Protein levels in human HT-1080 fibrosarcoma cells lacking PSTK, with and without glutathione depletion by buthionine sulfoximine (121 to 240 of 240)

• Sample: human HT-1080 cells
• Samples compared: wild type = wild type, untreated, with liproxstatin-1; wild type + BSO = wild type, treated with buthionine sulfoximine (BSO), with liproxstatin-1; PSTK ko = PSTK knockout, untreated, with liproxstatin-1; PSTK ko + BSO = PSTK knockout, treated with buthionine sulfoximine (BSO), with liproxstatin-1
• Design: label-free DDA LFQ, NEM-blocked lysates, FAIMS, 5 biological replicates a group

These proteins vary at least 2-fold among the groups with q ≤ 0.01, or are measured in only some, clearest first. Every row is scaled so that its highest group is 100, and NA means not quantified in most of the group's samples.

• Ubiquitin carboxyl-terminal hydrolase isozyme L3 (UCHL3) [P15374] [wild type = 47, wild type + BSO = 56, PSTK ko = 86, PSTK ko + BSO = 100]
• Integrin alpha-6 (ITGA6) [P23229] [wild type = 100, wild type + BSO = 97, PSTK ko = 51, PSTK ko + BSO = 48]
• Pyruvate dehydrogenase E1 component subunit alpha, somatic form, mitochondrial (PDHA1) [P08559] [wild type = 100, wild type + BSO = 90, PSTK ko = 33, PSTK ko + BSO = 48]
• Osteoclast-stimulating factor 1 (OSTF1) [Q92882] [wild type = 44, wild type + BSO = 52, PSTK ko = 86, PSTK ko + BSO = 100]
• Glutathione S-transferase Mu 1 (GSTM1) [P09488] [wild type = 97, wild type + BSO = 100, PSTK ko = 31, PSTK ko + BSO = 59]
• Conserved oligomeric Golgi complex subunit 3 (COG3) [Q96JB2] [wild type = NA, wild type + BSO = 37, PSTK ko = 100, PSTK ko + BSO = 92]
• Lipase maturation factor 2 (LMF2) [Q9BU23] [wild type = 39, wild type + BSO = 51, PSTK ko = 100, PSTK ko + BSO = 96]
• Serine/threonine-protein phosphatase 6 regulatory ankyrin repeat subunit B (ANKRD44) [Q8N8A2] [wild type = 27, wild type + BSO = 54, PSTK ko = 100, PSTK ko + BSO = 90]
• Syntaxin-12 (STX12) [Q86Y82] [wild type = 27, wild type + BSO = 42, PSTK ko = 54, PSTK ko + BSO = 100]
• Protein furry homolog-like (FRYL) [O94915] [wild type = 47, wild type + BSO = 56, PSTK ko = 96, PSTK ko + BSO = 100]
• Ferritin heavy chain (FTH1) [P02794] [wild type = 38, wild type + BSO = 46, PSTK ko = 34, PSTK ko + BSO = 100]
• Serine beta-lactamase-like protein LACTB, mitochondrial (LACTB) [P83111] [wild type = NA, wild type + BSO = 30, PSTK ko = 84, PSTK ko + BSO = 100]
• E3 ubiquitin-protein ligase DTX3L (DTX3L) [Q8TDB6] [wild type = 100, wild type + BSO = 94, PSTK ko = 61, PSTK ko + BSO = 44]
• RAB11-binding protein RELCH (RELCH) [Q9P260] [wild type = 28, wild type + BSO = 33, PSTK ko = 96, PSTK ko + BSO = 100]
• Septin-10 (SEPTIN10) [Q9P0V9] [wild type = 45, wild type + BSO = 52, PSTK ko = 99, PSTK ko + BSO = 100]
• Ubiquitin carboxyl-terminal hydrolase 19 (USP19) [O94966] [wild type = 92, wild type + BSO = 100, PSTK ko = 42, PSTK ko + BSO = 34]
• Tetratricopeptide repeat protein 27 (TTC27) [Q6P3X3] [wild type = 100, wild type + BSO = 89, PSTK ko = 49, PSTK ko + BSO = 42]
• Glutamine amidotransferase-like class 1 domain-containing protein 3, mitochondrial (GATD3) [P0DPI2] [wild type = 56, wild type + BSO = 50, PSTK ko = 100, PSTK ko + BSO = 100]
• Mineralization regulator ANKH (ANKH) [Q9HCJ1] [wild type = 35, wild type + BSO = 38, PSTK ko = 100, PSTK ko + BSO = 97]
• Rho-related BTB domain-containing protein 3 (RHOBTB3) [O94955] [wild type = 90, wild type + BSO = 100, PSTK ko = NA, PSTK ko + BSO = 31]
• Succinate--CoA ligase [ADP-forming] subunit beta, mitochondrial (SUCLA2) [Q9P2R7] [wild type = 41, wild type + BSO = 46, PSTK ko = 81, PSTK ko + BSO = 100]
• Leucine-rich repeat and calponin homology domain-containing protein 1 (LRCH1) [Q9Y2L9] [wild type = 64, wild type + BSO = 37, PSTK ko = 100, PSTK ko + BSO = 83]
• Disks large-associated protein 5 (DLGAP5) [Q15398] [wild type = 36, wild type + BSO = 37, PSTK ko = NA, PSTK ko + BSO = 100]
• Arfaptin-2 (ARFIP2) [P53365] [wild type = 100, wild type + BSO = 89, PSTK ko = 48, PSTK ko + BSO = 65]
• Ubiquitin-associated domain-containing protein 1 (UBAC1) [Q9BSL1] [wild type = 66, wild type + BSO = 100, PSTK ko = 31, PSTK ko + BSO = 40]
• E3 ubiquitin-protein ligase TRIM21 (TRIM21) [P19474] [wild type = 100, wild type + BSO = 96, PSTK ko = 40, PSTK ko + BSO = NA]
• 1-phosphatidylinositol 4,5-bisphosphate phosphodiesterase beta-3 (PLCB3) [Q01970] [wild type = 82, wild type + BSO = 100, PSTK ko = 49, PSTK ko + BSO = 51]
• Protein PALS2 (PALS2) [Q9NZW5] [wild type = 48, wild type + BSO = 44, PSTK ko = 100, PSTK ko + BSO = 95]
• Inositol 1,4,5-trisphosphate receptor-interacting protein (ITPRIP) [Q8IWB1] [wild type = 90, wild type + BSO = 100, PSTK ko = 46, PSTK ko + BSO = 56]
• DDB1- and CUL4-associated factor 1 (DCAF1) [Q9Y4B6] [wild type = 95, wild type + BSO = 100, PSTK ko = 81, PSTK ko + BSO = 44]
• Delta(14)-sterol reductase LBR (LBR) [Q14739] [wild type = 56, wild type + BSO = 50, PSTK ko = 100, PSTK ko + BSO = 99]
• G-patch domain and KOW motifs-containing protein (GPKOW) [Q92917] [wild type = 100, wild type + BSO = 97, PSTK ko = 67, PSTK ko + BSO = 46]
• Acireductone dioxygenase (ADI1) [Q9BV57] [wild type = 89, wild type + BSO = 100, PSTK ko = 72, PSTK ko + BSO = 37]
• Volume-regulated anion channel subunit LRRC8A (LRRC8A) [Q8IWT6] [wild type = 99, wild type + BSO = 100, PSTK ko = 51, PSTK ko + BSO = 48]
• Cysteine-rich protein 2 (CRIP2) [P52943] [wild type = 93, wild type + BSO = 100, PSTK ko = 46, PSTK ko + BSO = 45]
• Endoplasmic reticulum transmembrane helix translocase (ATP13A1) [Q9HD20] [wild type = 54, wild type + BSO = 34, PSTK ko = 100, PSTK ko + BSO = 63]
• Biotin--protein ligase (HLCS) [P50747] [wild type = 62, wild type + BSO = 49, PSTK ko = 90, PSTK ko + BSO = 100]
• CWF19-like protein 1 (CWF19L1) [Q69YN2] [wild type = 37, wild type + BSO = 57, PSTK ko = 100, PSTK ko + BSO = 90]
• Tissue-type plasminogen activator (PLAT) [P00750] [wild type = NA, wild type + BSO = NA, PSTK ko = 47, PSTK ko + BSO = 100]
• Sentrin-specific protease 3 (SENP3) [Q9H4L4] [wild type = 90, wild type + BSO = 100, PSTK ko = 50, PSTK ko + BSO = 51]
• Importin-8 (IPO8) [O15397] [wild type = 50, wild type + BSO = 52, PSTK ko = 100, PSTK ko + BSO = 87]
• Ribosomal RNA-processing protein 8 (RRP8) [O43159] [wild type = 100, wild type + BSO = 97, PSTK ko = 49, PSTK ko + BSO = 49]
• NHL repeat-containing protein 2 (NHLRC2) [Q8NBF2] [wild type = 100, wild type + BSO = 79, PSTK ko = 44, PSTK ko + BSO = 30]
• Interferon-related developmental regulator 1 (IFRD1) [O00458] [wild type = NA, wild type + BSO = NA, PSTK ko = 38, PSTK ko + BSO = 100]
• Cell division cycle protein 20 homolog (CDC20) [Q12834] [wild type = 55, wild type + BSO = 100, PSTK ko = 38, PSTK ko + BSO = NA]
• Protein S100-A2 (S100A2) [P29034] [wild type = 100, wild type + BSO = 57, PSTK ko = 30, PSTK ko + BSO = 52]
• Squalene synthase (FDFT1) [P37268] [wild type = 93, wild type + BSO = 100, PSTK ko = 42, PSTK ko + BSO = 71]
• Synaptopodin (SYNPO) [Q8N3V7] [wild type = 49, wild type + BSO = 38, PSTK ko = 100, PSTK ko + BSO = 96]
• EPM2A-interacting protein 1 (EPM2AIP1) [Q7L775] [wild type = 94, wild type + BSO = 100, PSTK ko = 63, PSTK ko + BSO = 41]
• Bifunctional polynucleotide phosphatase/kinase (PNKP) [Q96T60] [wild type = 31, wild type + BSO = 48, PSTK ko = 100, PSTK ko + BSO = 76]
• Reticulon-4 (RTN4) [Q9NQC3] [wild type = 45, wild type + BSO = 42, PSTK ko = 67, PSTK ko + BSO = 100]
• Zinc finger protein 592 (ZNF592) [Q92610] [wild type = 100, wild type + BSO = 82, PSTK ko = 91, PSTK ko + BSO = 36]
• Ubiquitin carboxyl-terminal hydrolase 22 (USP22/USP27X) [Q9UPT9] [wild type = 100, wild type + BSO = 90, PSTK ko = 40, PSTK ko + BSO = 66]
• Enoyl-CoA delta isomerase 2 (ECI2) [O75521] [wild type = 42, wild type + BSO = 39, PSTK ko = 90, PSTK ko + BSO = 100]
• Cyclin-Y (CCNY) [Q8ND76] [wild type = 38, wild type + BSO = 52, PSTK ko = 82, PSTK ko + BSO = 100]
• Superoxide dismutase [Cu-Zn] (SOD1) [P00441] [wild type = 54, wild type + BSO = 49, PSTK ko = 95, PSTK ko + BSO = 100]
• Legumain (LGMN) [Q99538] [wild type = 47, wild type + BSO = 50, PSTK ko = 84, PSTK ko + BSO = 100]
• VIP36-like protein (LMAN2L) [Q9H0V9] [wild type = 45, wild type + BSO = 47, PSTK ko = 78, PSTK ko + BSO = 100]
• Alpha-N-acetylglucosaminidase (NAGLU) [P54802] [wild type = 37, wild type + BSO = 62, PSTK ko = 100, PSTK ko + BSO = 60]
• Neuropilin-2 (NRP2) [O60462] [wild type = 35, wild type + BSO = 39, PSTK ko = 100, PSTK ko + BSO = 87]
• ARF GTPase-activating protein GIT2 (GIT2) [Q14161] [wild type = 53, wild type + BSO = 48, PSTK ko = 100, PSTK ko + BSO = 73]
• Hydroxyacylglutathione hydrolase, mitochondrial (HAGH) [Q16775] [wild type = 49, wild type + BSO = 43, PSTK ko = 76, PSTK ko + BSO = 100]
• Torsin-1B (TOR1B) [O14657] [wild type = 100, wild type + BSO = 94, PSTK ko = 51, PSTK ko + BSO = 41]
• Putative RNA polymerase II subunit B1 CTD phosphatase RPAP2 (RPAP2) [Q8IXW5] [wild type = 100, wild type + BSO = 80, PSTK ko = 48, PSTK ko + BSO = 40]
• Kinetochore protein Spc25 (SPC25) [Q9HBM1] [wild type = 40, wild type + BSO = 51, PSTK ko = 82, PSTK ko + BSO = 100]
• WD repeat-containing protein 48 (WDR48) [Q8TAF3] [wild type = 68, wild type + BSO = 100, PSTK ko = 48, PSTK ko + BSO = 44]
• Transcriptional regulator ATRX (ATRX) [P46100] [wild type = 98, wild type + BSO = 100, PSTK ko = 73, PSTK ko + BSO = 41]
• Adenosine 5'-monophosphoramidase HINT1 (HINT1) [P49773] [wild type = 36, wild type + BSO = 44, PSTK ko = 54, PSTK ko + BSO = 100]
• Dipeptidyl peptidase 2 (DPP7) [Q9UHL4] [wild type = NA, wild type + BSO = 100, PSTK ko = 38, PSTK ko + BSO = 48]
• Histone PARylation factor 1 (HPF1) [Q9NWY4] [wild type = 67, wild type + BSO = 100, PSTK ko = 51, PSTK ko + BSO = 37]
• BAG family molecular chaperone regulator 3 (BAG3) [O95817] [wild type = 70, wild type + BSO = 69, PSTK ko = 48, PSTK ko + BSO = 100]
• Enhancer of mRNA-decapping protein 3 (EDC3) [Q96F86] [wild type = 100, wild type + BSO = 89, PSTK ko = 49, PSTK ko + BSO = 47]
• 2-(3-amino-3-carboxypropyl)histidine synthase subunit 2 (DPH2) [Q9BQC3] [wild type = 100, wild type + BSO = 72, PSTK ko = 54, PSTK ko + BSO = 48]
• ETS-related transcription factor Elf-1 (ELF1) [P32519] [wild type = 84, wild type + BSO = 100, PSTK ko = 36, PSTK ko + BSO = 53]
• Abasic site processing protein HMCES (HMCES) [Q96FZ2] [wild type = 100, wild type + BSO = 62, PSTK ko = 43, PSTK ko + BSO = NA]
• CD70 antigen (CD70) [P32970] [wild type = 59, wild type + BSO = 48, PSTK ko = 100, PSTK ko + BSO = 79]
• Mitochondrial fission factor (MFF) [Q9GZY8] [wild type = 76, wild type + BSO = 97, PSTK ko = 100, PSTK ko + BSO = 48]
• Fatty acyl-CoA reductase 1 (FAR1) [Q8WVX9] [wild type = 100, wild type + BSO = 88, PSTK ko = 69, PSTK ko + BSO = 45]
• 5'-nucleotidase domain-containing protein 3 (NT5DC3) [Q86UY8] [wild type = 48, wild type + BSO = 100, PSTK ko = 37, PSTK ko + BSO = 38]
• ATPase WRNIP1 (WRNIP1) [Q96S55] [wild type = 100, wild type + BSO = 94, PSTK ko = 74, PSTK ko + BSO = 50]
• Caspase-8 (CASP8) [Q14790] [wild type = 54, wild type + BSO = 47, PSTK ko = 87, PSTK ko + BSO = 100]
• Chromatin assembly factor 1 subunit A (CHAF1A) [Q13111] [wild type = 100, wild type + BSO = 78, PSTK ko = 76, PSTK ko + BSO = 46]
• Armadillo repeat-containing protein 6 (ARMC6) [Q6NXE6] [wild type = 73, wild type + BSO = 100, PSTK ko = 79, PSTK ko + BSO = 39]
• Intersectin-1 (ITSN1) [Q15811] [wild type = 59, wild type + BSO = 45, PSTK ko = 67, PSTK ko + BSO = 100]
• Amyloid-beta precursor protein (APP) [P05067] [wild type = 41, wild type + BSO = 54, PSTK ko = 74, PSTK ko + BSO = 100]
• NADH dehydrogenase [ubiquinone] 1 beta subcomplex subunit 9 (NDUFB9) [Q9Y6M9] [wild type = 57, wild type + BSO = 48, PSTK ko = 50, PSTK ko + BSO = 100]
• Cytochrome P450 20A1 (CYP20A1) [Q6UW02] [wild type = NA, wild type + BSO = 43, PSTK ko = 100, PSTK ko + BSO = 95]
• Mitotic checkpoint serine/threonine-protein kinase BUB1 beta (BUB1B) [O60566] [wild type = 100, wild type + BSO = 97, PSTK ko = 60, PSTK ko + BSO = 46]
• Cathepsin B (CTSB) [P07858] [wild type = 61, wild type + BSO = 45, PSTK ko = 100, PSTK ko + BSO = 95]
• Syndecan-1 (SDC1) [P18827] [wild type = 52, wild type + BSO = 48, PSTK ko = 100, PSTK ko + BSO = 47]
• Kynurenine--oxoglutarate transaminase 1 (KYAT1) [Q16773] [wild type = 100, wild type + BSO = 95, PSTK ko = 44, PSTK ko + BSO = 40]
• Mediator of RNA polymerase II transcription subunit 15 (MED15) [Q96RN5] [wild type = 100, wild type + BSO = 72, PSTK ko = 54, PSTK ko + BSO = 44]
• Protein SPT2 homolog (SPTY2D1) [Q68D10] [wild type = 100, wild type + BSO = 87, PSTK ko = 46, PSTK ko + BSO = 49]
• Histone acetyltransferase KAT7 (KAT7) [O95251] [wild type = 82, wild type + BSO = 100, PSTK ko = 63, PSTK ko + BSO = 45]
• Lumican (LUM) [P51884] [wild type = NA, wild type + BSO = NA, PSTK ko = 47, PSTK ko + BSO = 100]
• Pre-mRNA-processing factor 39 (PRPF39) [Q86UA1] [wild type = 100, wild type + BSO = 83, PSTK ko = 65, PSTK ko + BSO = 43]
• cAMP-dependent protein kinase catalytic subunit gamma (PRKACG) [P22612] [wild type = 49, wild type + BSO = 63, PSTK ko = 100, PSTK ko + BSO = 91]
• Peroxisomal acyl-coenzyme A oxidase 3 (ACOX3) [O15254] [wild type = 47, wild type + BSO = 57, PSTK ko = 86, PSTK ko + BSO = 100]
• Thiopurine S-methyltransferase (TPMT) [P51580] [wild type = 42, wild type + BSO = NA, PSTK ko = 79, PSTK ko + BSO = 100]
• NFX1-type zinc finger-containing protein 1 (ZNFX1) [Q9P2E3] [wild type = 95, wild type + BSO = 83, PSTK ko = 100, PSTK ko + BSO = 47]
• Annexin A7 (ANXA7) [P20073] [wild type = 44, wild type + BSO = 60, PSTK ko = 72, PSTK ko + BSO = 100]
• Kinetochore-associated protein 1 (KNTC1) [P50748] [wild type = 55, wild type + BSO = 44, PSTK ko = 100, PSTK ko + BSO = 73]
• Mitotic spindle assembly checkpoint protein MAD1 (MAD1L1) [Q9Y6D9] [wild type = 86, wild type + BSO = 100, PSTK ko = 52, PSTK ko + BSO = 45]
• Beta-glucuronidase (GUSB) [P08236] [wild type = 62, wild type + BSO = 48, PSTK ko = 100, PSTK ko + BSO = 85]
• THO complex subunit 3 (THOC3) [Q96J01] [wild type = 93, wild type + BSO = 100, PSTK ko = 91, PSTK ko + BSO = 48]
• rRNA methyltransferase 3, mitochondrial (MRM3) [Q9HC36] [wild type = 100, wild type + BSO = 84, PSTK ko = 48, PSTK ko + BSO = 44]
• tRNA-dihydrouridine(16/17) synthase [NAD(P)(+)]-like (DUS1L) [Q6P1R4] [wild type = 100, wild type + BSO = 83, PSTK ko = 79, PSTK ko + BSO = 49]
• Microtubule-associated protein 1 light chain 3 beta (MAP1LC3B/MAP1LC3B2/MAP1LC3A) [Q9GZQ8] [wild type = 58, wild type + BSO = 48, PSTK ko = 55, PSTK ko + BSO = 100]
• Proteasome activator complex subunit 2 (PSME2) [Q9UL46] [wild type = 48, wild type + BSO = 51, PSTK ko = 69, PSTK ko + BSO = 100]
• Retinoid-inducible serine carboxypeptidase (SCPEP1) [Q9HB40] [wild type = NA, wild type + BSO = 48, PSTK ko = 100, PSTK ko + BSO = 92]
• Transmembrane 9 superfamily member 2 (TM9SF2) [Q99805] [wild type = 67, wild type + BSO = 49, PSTK ko = 100, PSTK ko + BSO = 67]
• Ras-related protein Rab-32 (RAB32) [Q13637] [wild type = 61, wild type + BSO = 50, PSTK ko = 100, PSTK ko + BSO = 86]
• Prolyl 3-hydroxylase 3 (P3H3) [Q8IVL6] [wild type = 67, wild type + BSO = 100, PSTK ko = 51, PSTK ko + BSO = 47]
• CREB-binding protein (CREBBP) [Q92793] [wild type = 59, wild type + BSO = 100, PSTK ko = NA, PSTK ko + BSO = 48]
• E3 ubiquitin-protein ligase TRIM32 (TRIM32) [Q13049] [wild type = 98, wild type + BSO = 100, PSTK ko = 62, PSTK ko + BSO = 47]
• Peripheral plasma membrane protein CASK (CASK) [O14936] [wild type = 65, wild type + BSO = 100, PSTK ko = 49, PSTK ko + BSO = 51]
• V-type proton ATPase subunit D (ATP6V1D) [Q9Y5K8] [wild type = 81, wild type + BSO = 100, PSTK ko = 49, PSTK ko + BSO = 67]
• Microtubule cross-linking factor 1 (MTCL1) [Q9Y4B5] [wild type = 100, wild type + BSO = 82, PSTK ko = 65, PSTK ko + BSO = 49]
• Protein mono-ADP-ribosyltransferase PARP14 (PARP14) [Q460N5] [wild type = 88, wild type + BSO = 100, PSTK ko = 49, PSTK ko + BSO = NA]
• EGF domain-specific O-linked N-acetylglucosamine transferase (EOGT) [Q5NDL2] [wild type = 62, wild type + BSO = 49, PSTK ko = 100, PSTK ko + BSO = 83]